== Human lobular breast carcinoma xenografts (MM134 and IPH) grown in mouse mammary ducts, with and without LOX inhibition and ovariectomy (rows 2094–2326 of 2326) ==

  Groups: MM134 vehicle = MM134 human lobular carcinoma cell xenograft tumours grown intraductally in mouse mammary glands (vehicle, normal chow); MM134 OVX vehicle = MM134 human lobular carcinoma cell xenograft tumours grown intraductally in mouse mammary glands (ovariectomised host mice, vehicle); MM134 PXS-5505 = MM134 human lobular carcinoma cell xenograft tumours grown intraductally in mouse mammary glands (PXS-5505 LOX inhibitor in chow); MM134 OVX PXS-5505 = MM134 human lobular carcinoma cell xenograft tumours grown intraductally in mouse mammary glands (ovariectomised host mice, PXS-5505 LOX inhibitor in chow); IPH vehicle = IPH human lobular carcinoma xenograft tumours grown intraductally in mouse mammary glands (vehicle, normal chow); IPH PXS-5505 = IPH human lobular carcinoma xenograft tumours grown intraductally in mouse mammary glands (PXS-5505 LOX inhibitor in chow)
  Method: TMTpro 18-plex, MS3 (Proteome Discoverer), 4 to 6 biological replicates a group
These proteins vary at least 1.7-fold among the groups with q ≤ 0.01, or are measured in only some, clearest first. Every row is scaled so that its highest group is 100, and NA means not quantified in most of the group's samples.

gene name,protein,organism,MM134 vehicle,MM134 OVX vehicle,MM134 PXS-5505,MM134 OVX PXS-5505,IPH vehicle,IPH PXS-5505
ADK,Adenosine kinase,Homo sapiens,100,88,97,80,61,56
SUB1,Activated RNA polymerase II transcriptional coactivator p15,Homo sapiens,92,72,100,70,50,54
Mug1,Murinoglobulin-1,Mus musculus,58,100,63,92,45,49
Tax1bp1,Tax1-binding protein 1 homolog,Mus musculus,43,69,61,89,100,97
S100A1,Protein S100-A1,Homo sapiens,62,90,52,100,51,49
CCDC12,Coiled-coil domain-containing protein 12,Homo sapiens,100,73,83,82,54,54
ACBD6,Acyl-CoA-binding domain-containing protein 6,Homo sapiens,100,83,73,79,68,45
GLA,Alpha-galactosidase A,Homo sapiens,100,73,92,72,50,51
FEN1,Flap endonuclease 1,Homo sapiens,100,64,79,62,52,44
SYNGR2,Synaptogyrin-2,Homo sapiens,62,48,50,50,100,79
Actr6,Actin-related protein 6,Mus musculus,100,85,97,99,58,56
RTN3,Reticulon-3,Homo sapiens,99,100,96,74,61,46
Steap3,Metalloreductase STEAP3,Mus musculus,57,74,78,66,99,100
NCAPD2,Condensin complex subunit 1,Homo sapiens,99,51,100,52,91,90
BTF3,Transcription factor BTF3,Homo sapiens,100,77,76,77,53,53
IDI1,Isopentenyl-diphosphate Delta-isomerase 1,Homo sapiens,61,50,51,52,100,75
EIF4H,Eukaryotic translation initiation factor 4H,Homo sapiens,80,79,78,100,66,51
Naca,"Nascent polypeptide-associated complex subunit alpha, muscle-specific form",Mus musculus,85,63,100,66,45,52
M6PR,Cation-dependent mannose-6-phosphate receptor,Homo sapiens,97,100,80,84,51,49
ACADS,"Short-chain specific acyl-CoA dehydrogenase, mitochondrial",Homo sapiens,61,100,59,89,60,52
FTSJ3,pre-rRNA 2'-O-ribose RNA methyltransferase FTSJ3,Homo sapiens,70,55,60,47,95,100
ZFAND2B,AN1-type zinc finger protein 2B,Homo sapiens,100,84,88,85,56,51
CTNNB1,Catenin beta-1,Homo sapiens,68,100,72,92,55,58
RPS18,Small ribosomal subunit protein uS13,Homo sapiens,100,52,63,55,71,74
NUP43,Nucleoporin Nup43,Homo sapiens,100,85,85,87,60,57
Cdk5rap3,CDK5 regulatory subunit-associated protein 3,Mus musculus,48,58,49,56,100,97
WIZ,Protein Wiz,Homo sapiens,100,78,87,76,60,52
LSM6,U6 snRNA-associated Sm-like protein LSm6,Homo sapiens,90,84,100,72,58,49
BLTP2,Bridge-like lipid transfer protein family member 2,Homo sapiens,48,49,53,46,100,84
Srp54,Signal recognition particle subunit SRP54,Mus musculus,65,51,69,53,100,100
SEC61B,Protein transport protein Sec61 subunit beta,Homo sapiens,71,51,66,60,74,100
TEAD1,Transcriptional enhancer factor TEF-1,Homo sapiens,80,61,100,79,49,48
DDX23,Probable ATP-dependent RNA helicase DDX23,Homo sapiens,63,55,66,51,100,89
SH3BGR,SH3 domain-binding glutamic acid-rich protein,Homo sapiens,79,98,83,100,61,52
TRMT1L,tRNA (guanine(27)-N(2))-dimethyltransferase,Homo sapiens,93,100,66,100,46,55
Cotl1,Coactosin-like protein,Mus musculus,51,53,47,64,100,84
RBM28,RNA-binding protein 28,Homo sapiens,72,50,70,47,100,95
ADH5,Alcohol dehydrogenase class-3,Homo sapiens,91,100,82,82,62,53
Myo1g,Unconventional myosin-Ig,Mus musculus,57,68,71,49,100,94
ARPC1A,Actin-related protein 2/3 complex subunit 1A,Homo sapiens,100,81,82,74,56,58
RRP8,Ribosomal RNA-processing protein 8,Homo sapiens,100,85,94,72,58,48
Pomp,Proteasome maturation protein,Mus musculus,96,90,89,100,68,56
NME3,Nucleoside diphosphate kinase 3,Homo sapiens,100,79,76,73,52,55
CHTF18,Chromosome transmission fidelity protein 18 homolog,Homo sapiens,95,49,87,54,100,95
SRPK1,SRSF protein kinase 1,Homo sapiens,89,51,75,45,100,89
DCTN4,Dynactin subunit 4,Homo sapiens,100,95,97,92,48,48
TPMT,Thiopurine S-methyltransferase,Homo sapiens,75,100,60,89,47,50
SF3A1,Splicing factor 3A subunit 1,Homo sapiens,100,59,65,70,46,46
THUMPD3,tRNA (guanine(6)-N(2))-methyltransferase THUMP3,Homo sapiens,58,46,48,47,100,90
GDPGP1,GDP-D-glucose phosphorylase 1,Homo sapiens,68,100,54,86,58,48
Pde2a,"cGMP-dependent 3',5'-cyclic phosphodiesterase",Mus musculus,47,70,66,67,95,100
OGFR,Opioid growth factor receptor,Homo sapiens,67,50,52,54,100,84
Prelp,Prolargin,Mus musculus,49,100,74,94,44,46
CDNF,Cerebral dopamine neurotrophic factor,Homo sapiens,45,62,54,73,100,87
KDM1A,Lysine-specific histone demethylase 1A,Homo sapiens,100,81,86,89,56,54
RAP1A,Ras-related protein Rap-1A,Homo sapiens,100,66,76,76,54,47
RUFY3,Protein RUFY3,Homo sapiens,100,94,98,79,49,45
GAPDH,Glyceraldehyde-3-phosphate dehydrogenase,Homo sapiens,100,62,74,65,59,56
PRDX4,Peroxiredoxin-4,Homo sapiens,97,93,94,100,82,46
GNB1L,Guanine nucleotide-binding protein subunit beta-like protein 1,Homo sapiens,100,97,85,89,53,58
RETREG2,Reticulophagy regulator 2,Homo sapiens,98,64,59,48,100,84
PRPF3,U4/U6 small nuclear ribonucleoprotein Prp3,Homo sapiens,69,47,51,45,100,93
GSK3A,Glycogen synthase kinase-3 alpha,Homo sapiens,59,58,60,59,100,91
KIF23,Kinesin-like protein KIF23,Homo sapiens,70,45,69,54,97,100
TSFM,"Elongation factor Ts, mitochondrial",Homo sapiens,54,56,45,46,100,81
ARL6IP4,ADP-ribosylation factor-like protein 6-interacting protein 4,Homo sapiens,100,76,76,76,55,53
ALDOA,Fructose-bisphosphate aldolase A,Homo sapiens,56,51,53,53,86,100
TCEA3,Transcription elongation factor A protein 3,Homo sapiens,100,75,85,75,62,56
PREX1,"Phosphatidylinositol 3,4,5-trisphosphate-dependent Rac exchanger 1 protein",Homo sapiens,80,88,100,83,64,49
ACTR3,Actin-related protein 3,Homo sapiens,55,46,62,60,100,85
LRRC47,Leucine-rich repeat-containing protein 47,Homo sapiens,51,61,54,54,100,83
ZNRF2,E3 ubiquitin-protein ligase ZNRF2,Homo sapiens,83,100,80,93,58,55
Stx7,Syntaxin-7,Mus musculus,46,49,51,54,100,93
ERMP1,Endoplasmic reticulum metallopeptidase 1,Homo sapiens,90,100,85,82,56,51
H4C1,Histone H4,Homo sapiens,100,75,84,65,64,47
Sec31a,Protein transport protein Sec31A,Mus musculus,47,70,64,68,88,100
HYPK,Huntingtin-interacting protein K,Homo sapiens,100,76,97,91,54,52
Lbr,Delta(14)-sterol reductase LBR,Mus musculus,48,54,51,60,86,100
SMC4,Structural maintenance of chromosomes protein 4,Homo sapiens,100,60,99,60,55,55
RBKS,Ribokinase,Homo sapiens,76,91,72,100,54,56
SRRM1,Serine/arginine repetitive matrix protein 1,Homo sapiens,100,81,81,70,51,51
PCF11,Pre-mRNA cleavage complex 2 protein Pcf11,Homo sapiens,70,60,57,57,100,90
Cgn,Cingulin,Mus musculus,88,89,87,100,60,56
Dnm2,Dynamin-2,Mus musculus,51,57,64,57,100,79
NRF1,Nuclear respiratory factor 1,Homo sapiens,100,89,84,98,45,51
OARD1,ADP-ribose glycohydrolase OARD1,Homo sapiens,100,81,95,82,63,54
RPL38,Large ribosomal subunit protein eL38,Homo sapiens,100,78,88,90,61,57
MCM7,DNA replication licensing factor MCM7,Homo sapiens,100,48,99,47,69,64
Nf1,Neurofibromin,Mus musculus,53,64,60,49,100,99
XIAP,E3 ubiquitin-protein ligase XIAP,Homo sapiens,60,73,55,73,98,100
NOL11,Nucleolar protein 11,Homo sapiens,65,56,64,52,100,94
SMNDC1,Survival of motor neuron-related-splicing factor 30,Homo sapiens,100,72,85,77,63,57
DCAF1,DDB1- and CUL4-associated factor 1,Homo sapiens,55,53,52,47,100,85
Rftn1,Raftlin,Mus musculus,59,50,54,57,78,100
LYPLA1,Acyl-protein thioesterase 1,Homo sapiens,100,96,89,93,63,57
PACSIN2,Protein kinase C and casein kinase substrate in neurons protein 2,Homo sapiens,81,94,83,100,64,53
DHFR,Dihydrofolate reductase,Homo sapiens,100,50,96,48,82,71
PC,"Pyruvate carboxylase, mitochondrial",Homo sapiens,80,100,78,78,56,48
RAI14,Ankycorbin,Homo sapiens,98,94,88,100,56,48
BNIP1,Vesicle transport protein SEC20,Homo sapiens,69,59,56,55,100,96
WTAP,Pre-mRNA-splicing regulator WTAP,Homo sapiens,100,89,89,93,57,55
ANKFY1,Rabankyrin-5,Homo sapiens,50,47,48,47,100,76
AFMID,Kynurenine formamidase,Homo sapiens,69,100,62,94,56,56
TNPO3,Transportin-3,Homo sapiens,54,54,51,47,100,83
ACTL6A,Actin-like protein 6A,Homo sapiens,100,83,82,88,53,63
Ptprc,Receptor-type tyrosine-protein phosphatase C,Mus musculus,54,58,52,58,98,100
ENDOG,"Endonuclease G, mitochondrial",Homo sapiens,77,50,100,56,51,54
Fam107b,Protein FAM107B,Mus musculus,84,49,86,56,91,100
PHC3,Polyhomeotic-like protein 3,Homo sapiens,69,60,49,48,93,100
DPP7,Dipeptidyl peptidase 2,Homo sapiens,62,54,53,54,100,87
HDAC6,Protein deacetylase HDAC6,Homo sapiens,68,53,52,57,64,100
TPT1,Translationally-controlled tumor protein,Homo sapiens,61,55,55,56,100,92
PPP6C,Serine/threonine-protein phosphatase 6 catalytic subunit,Homo sapiens,88,89,100,88,58,62
ACTN4,Alpha-actinin-4,Homo sapiens,73,57,68,66,100,97
NUBP1,Cytosolic Fe-S cluster assembly factor NUBP1,Homo sapiens,70,59,57,58,100,90
ITGB1,Integrin beta-1,Homo sapiens,73,52,64,55,100,90
HINT3,Adenosine 5'-monophosphoramidase HINT3,Homo sapiens,55,67,48,58,100,99
MED21,Mediator of RNA polymerase II transcription subunit 21,Homo sapiens,100,79,90,91,55,57
ARHGEF35,Rho guanine nucleotide exchange factor 35,Homo sapiens,75,54,50,56,100,86
ZRANB2,Zinc finger Ran-binding domain-containing protein 2,Homo sapiens,84,100,93,89,55,56
SUN1,SUN domain-containing protein 1,Homo sapiens,79,56,64,49,100,82
TRIR,Telomerase RNA component interacting RNase,Homo sapiens,100,61,69,60,53,53
CLMN,Calmin,Homo sapiens,51,49,51,48,100,91
CTSD,Cathepsin D,Homo sapiens,83,50,96,48,100,94
UBE2O,(E3-independent) E2 ubiquitin-conjugating enzyme,Homo sapiens,72,55,53,54,100,95
RNASEH2A,Ribonuclease H2 subunit A,Homo sapiens,88,54,88,57,100,87
SYTL4,Synaptotagmin-like protein 4,Homo sapiens,100,53,71,61,67,68
MRPL55,Large ribosomal subunit protein mL55,Homo sapiens,94,94,95,100,61,57
ZHX2,Zinc fingers and homeoboxes protein 2,Homo sapiens,68,62,60,56,100,97
HS1BP3,HCLS1-binding protein 3,Homo sapiens,78,100,77,96,76,55
KIAA1143,Uncharacterized protein KIAA1143,Homo sapiens,100,81,81,86,55,55
Lima1,LIM domain and actin-binding protein 1,Mus musculus,55,65,70,68,100,99
NOLC1,Nucleolar and coiled-body phosphoprotein 1,Homo sapiens,100,93,83,88,61,49
HEMK2,Methyltransferase HEMK2,Homo sapiens,100,86,74,93,54,55
PSMB7,Proteasome subunit beta type-7,Homo sapiens,100,82,84,89,53,55
GNAI2,Guanine nucleotide-binding protein G(i) subunit alpha-2,Homo sapiens,100,92,85,92,64,51
BCCIP,BRCA2 and CDKN1A-interacting protein,Homo sapiens,100,76,82,76,58,52
ATXN2L,Ataxin-2-like protein,Homo sapiens,70,49,57,49,100,77
FOXP4,Forkhead box protein P4,Homo sapiens,100,91,90,85,57,51
PLEKHA5,Pleckstrin homology domain-containing family A member 5,Homo sapiens,88,64,86,57,97,100
SNX4,Sorting nexin-4,Homo sapiens,52,66,55,61,100,91
LRSAM1,E3 ubiquitin-protein ligase LRSAM1,Homo sapiens,55,55,62,50,100,95
BOD1,Biorientation of chromosomes in cell division protein 1,Homo sapiens,100,72,93,85,57,61
Rab3il1,Guanine nucleotide exchange factor for Rab-3A,Mus musculus,53,63,60,51,100,91
CCDC134,Coiled-coil domain-containing protein 134,Homo sapiens,68,57,68,59,100,100
Rbm17,Splicing factor 45,Mus musculus,100,77,83,85,55,56
ERLIN2,Erlin-2,Homo sapiens,96,100,93,95,53,57
MSH2,DNA mismatch repair protein Msh2,Homo sapiens,100,76,92,69,56,54
TRMT10C,tRNA methyltransferase 10 homolog C,Homo sapiens,56,56,51,52,100,96
MRPL45,Large ribosomal subunit protein mL45,Homo sapiens,100,76,85,66,49,57
RRP1B,Ribosomal RNA processing protein 1 homolog B,Homo sapiens,100,81,87,70,54,51
AIDA,"Axin interactor, dorsalization-associated protein",Homo sapiens,86,79,65,100,50,53
NTMT1,N-terminal Xaa-Pro-Lys N-methyltransferase 1,Homo sapiens,69,55,56,53,100,91
Ate1,Arginyl-tRNA--protein transferase 1,Mus musculus,77,100,98,96,62,51
UFD1,Ubiquitin recognition factor in ER-associated degradation protein 1,Homo sapiens,85,85,100,91,57,52
Sumo3,Small ubiquitin-related modifier 3,Mus musculus,85,63,100,76,52,50
DDX18,ATP-dependent RNA helicase DDX18,Homo sapiens,68,58,65,52,100,99
PGGHG,Protein-glucosylgalactosylhydroxylysine glucosidase,Homo sapiens,93,95,94,100,72,55
GNAI3,Guanine nucleotide-binding protein G(i) subunit alpha-3,Homo sapiens,89,91,100,88,67,50
Map2k7,Dual specificity mitogen-activated protein kinase kinase 7,Mus musculus,60,64,58,55,100,99
PPIL4,Peptidyl-prolyl cis-trans isomerase-like 4,Homo sapiens,100,92,94,81,80,56
PPIF,"Peptidyl-prolyl cis-trans isomerase F, mitochondrial",Homo sapiens,73,82,100,87,59,50
SFXN2,Sideroflexin-2,Homo sapiens,93,88,100,82,61,54
Trmu,Mitochondrial tRNA-specific 2-thiouridylase 1,Mus musculus,88,97,88,100,64,55
PEA15,Astrocytic phosphoprotein PEA-15,Homo sapiens,68,90,57,100,83,84
PSMF1,Proteasome inhibitor PI31 subunit,Homo sapiens,60,61,56,55,100,85
H2AX,Histone H2AX,Homo sapiens,100,77,69,72,54,66
FKBP15,FK506-binding protein 15,Homo sapiens,66,61,57,68,100,99
TWF2,Twinfilin-2,Homo sapiens,64,55,58,57,100,82
Ap2a2,AP-2 complex subunit alpha-2,Mus musculus,54,66,69,65,98,100
AKAP8L,A-kinase anchor protein 8-like,Homo sapiens,98,100,85,86,57,56
Taok1,Serine/threonine-protein kinase TAO1,Mus musculus,68,52,52,56,100,92
ATPAF1,ATP synthase mitochondrial F1 complex assembly factor 1,Homo sapiens,100,91,89,99,56,56
ACAA2,"3-ketoacyl-CoA thiolase, mitochondrial",Homo sapiens,69,61,57,60,100,97
EBNA1BP2,Probable rRNA-processing protein EBP2,Homo sapiens,84,55,60,62,100,95
AUH,"Methylglutaconyl-CoA hydratase, mitochondrial",Homo sapiens,90,100,88,86,56,68
RPP40,Ribonuclease P protein subunit p40,Homo sapiens,100,80,85,78,52,53
PUM2,Pumilio homolog 2,Homo sapiens,100,76,91,92,59,56
RPN1,Dolichyl-diphosphooligosaccharide--protein glycosyltransferase subunit 1,Homo sapiens,71,54,64,54,100,87
RABL3,Rab-like protein 3,Homo sapiens,68,52,72,53,100,98
ICA1,Islet cell autoantigen 1,Homo sapiens,57,59,53,53,100,80
Limd2,LIM domain-containing protein 2,Mus musculus,56,66,60,57,94,100
Cybb,NADPH oxidase 2,Mus musculus,71,57,55,52,100,97
RNASEH2B,Ribonuclease H2 subunit B,Homo sapiens,85,55,75,64,100,96
METTL26,Methyltransferase-like 26,Homo sapiens,100,94,91,84,57,57
RPS26,Small ribosomal subunit protein eS26,Homo sapiens,83,53,59,52,100,97
NOP2,28S rRNA (cytosine(4447)-C(5))-methyltransferase,Homo sapiens,82,54,65,56,97,100
SDHAF2,"Succinate dehydrogenase assembly factor 2, mitochondrial",Homo sapiens,56,83,53,87,94,100
KHDRBS1,"KH domain-containing, RNA-binding, signal transduction-associated protein 1",Homo sapiens,100,82,89,93,56,52
POGLUT1,Protein O-glucosyltransferase 1,Homo sapiens,69,67,58,75,100,95
PPM1L,Protein phosphatase 1L,Homo sapiens,81,53,58,64,100,93
LANCL2,LanC-like protein 2,Homo sapiens,73,57,56,63,100,91
Frg1,Protein FRG1,Mus musculus,100,80,84,74,53,66
Mrto4,mRNA turnover protein 4 homolog,Mus musculus,100,69,85,64,60,56
SERPINB6,Serpin B6,Homo sapiens,65,100,70,85,56,55
SCAF11,Protein SCAF11,Homo sapiens,100,64,65,56,100,93
POLE3,DNA polymerase epsilon subunit 3,Homo sapiens,100,70,84,66,56,64
Ap2a1,AP-2 complex subunit alpha-1,Mus musculus,56,70,73,67,96,100
ATP11C,Phospholipid-transporting ATPase IG,Homo sapiens,57,64,65,59,84,100
MECP2,Methyl-CpG-binding protein 2,Homo sapiens,70,100,61,92,56,55
ATP6AP2,Renin receptor,Homo sapiens,59,53,65,56,88,100
DGLUCY,"D-glutamate cyclase, mitochondrial",Homo sapiens,70,100,64,85,63,55
DDX27,Probable ATP-dependent RNA helicase DDX27,Homo sapiens,69,56,67,55,97,100
SMC6,Structural maintenance of chromosomes protein 6,Homo sapiens,100,81,96,76,60,54
Ankfy1,Rabankyrin-5,Mus musculus,54,72,65,66,97,100
MYL12B,Myosin regulatory light chain 12B,Homo sapiens,88,97,89,100,72,53
SLC25A35,Solute carrier family 25 member 35,Homo sapiens,53,67,62,62,96,100
DHRS4,Dehydrogenase/reductase SDR family member 4,Homo sapiens,94,100,78,88,74,54
SKIC8,Superkiller complex protein 8,Homo sapiens,100,92,89,82,67,54
PKM,Pyruvate kinase PKM,Homo sapiens,100,55,60,56,76,81
TSC22D1,TSC22 domain family protein 1,Homo sapiens,56,62,65,69,92,100
SUCLA2,"Succinate--CoA ligase [ADP-forming] subunit beta, mitochondrial",Homo sapiens,95,95,100,78,62,55
STX18,Syntaxin-18,Homo sapiens,64,60,61,54,100,97
DNAJC13,DnaJ homolog subfamily C member 13,Homo sapiens,63,58,62,55,95,100
PAWR,PRKC apoptosis WT1 regulator protein,Homo sapiens,74,57,61,64,100,89
CRTC2,CREB-regulated transcription coactivator 2,Homo sapiens,60,65,57,55,100,91
Apbb1ip,Amyloid beta A4 precursor protein-binding family B member 1-interacting protein,Mus musculus,63,57,61,55,100,93
MRPL58,Large ribosomal subunit protein mL62,Homo sapiens,100,76,85,73,60,56
REPS2,RalBP1-associated Eps domain-containing protein 2,Homo sapiens,67,63,57,60,100,92
CDC26,Anaphase-promoting complex subunit CDC26,Homo sapiens,100,72,77,76,55,60
DPH3,Diphthamide biosynthesis protein 3,Homo sapiens,59,57,55,58,100,88
GATB,"Glutamyl-tRNA(Gln) amidotransferase subunit B, mitochondrial",Homo sapiens,67,57,66,55,100,94
ARF4,ADP-ribosylation factor 4,Homo sapiens,81,63,61,56,100,98
TNRC6B,Trinucleotide repeat-containing gene 6B protein,Homo sapiens,100,83,76,84,63,56
Rpl9,Large ribosomal subunit protein uL6,Mus musculus,56,62,63,67,76,100
STK39,STE20/SPS1-related proline-alanine-rich protein kinase,Homo sapiens,67,62,64,56,97,100
PRXL2B,Prostamide/prostaglandin F synthase,Homo sapiens,100,97,87,87,57,65
NUMA1,Nuclear mitotic apparatus protein 1,Homo sapiens,100,94,94,89,64,57
SLC12A7,Solute carrier family 12 member 7,Homo sapiens,57,63,64,64,99,100
Hook1,Protein Hook homolog 1,Mus musculus,76,90,73,100,57,63
TMTC3,Protein O-mannosyl-transferase TMTC3,Homo sapiens,73,61,68,57,100,96
UGDH,UDP-glucose 6-dehydrogenase,Homo sapiens,100,90,98,87,64,56
RABEP2,Rab GTPase-binding effector protein 2,Homo sapiens,66,57,58,63,91,100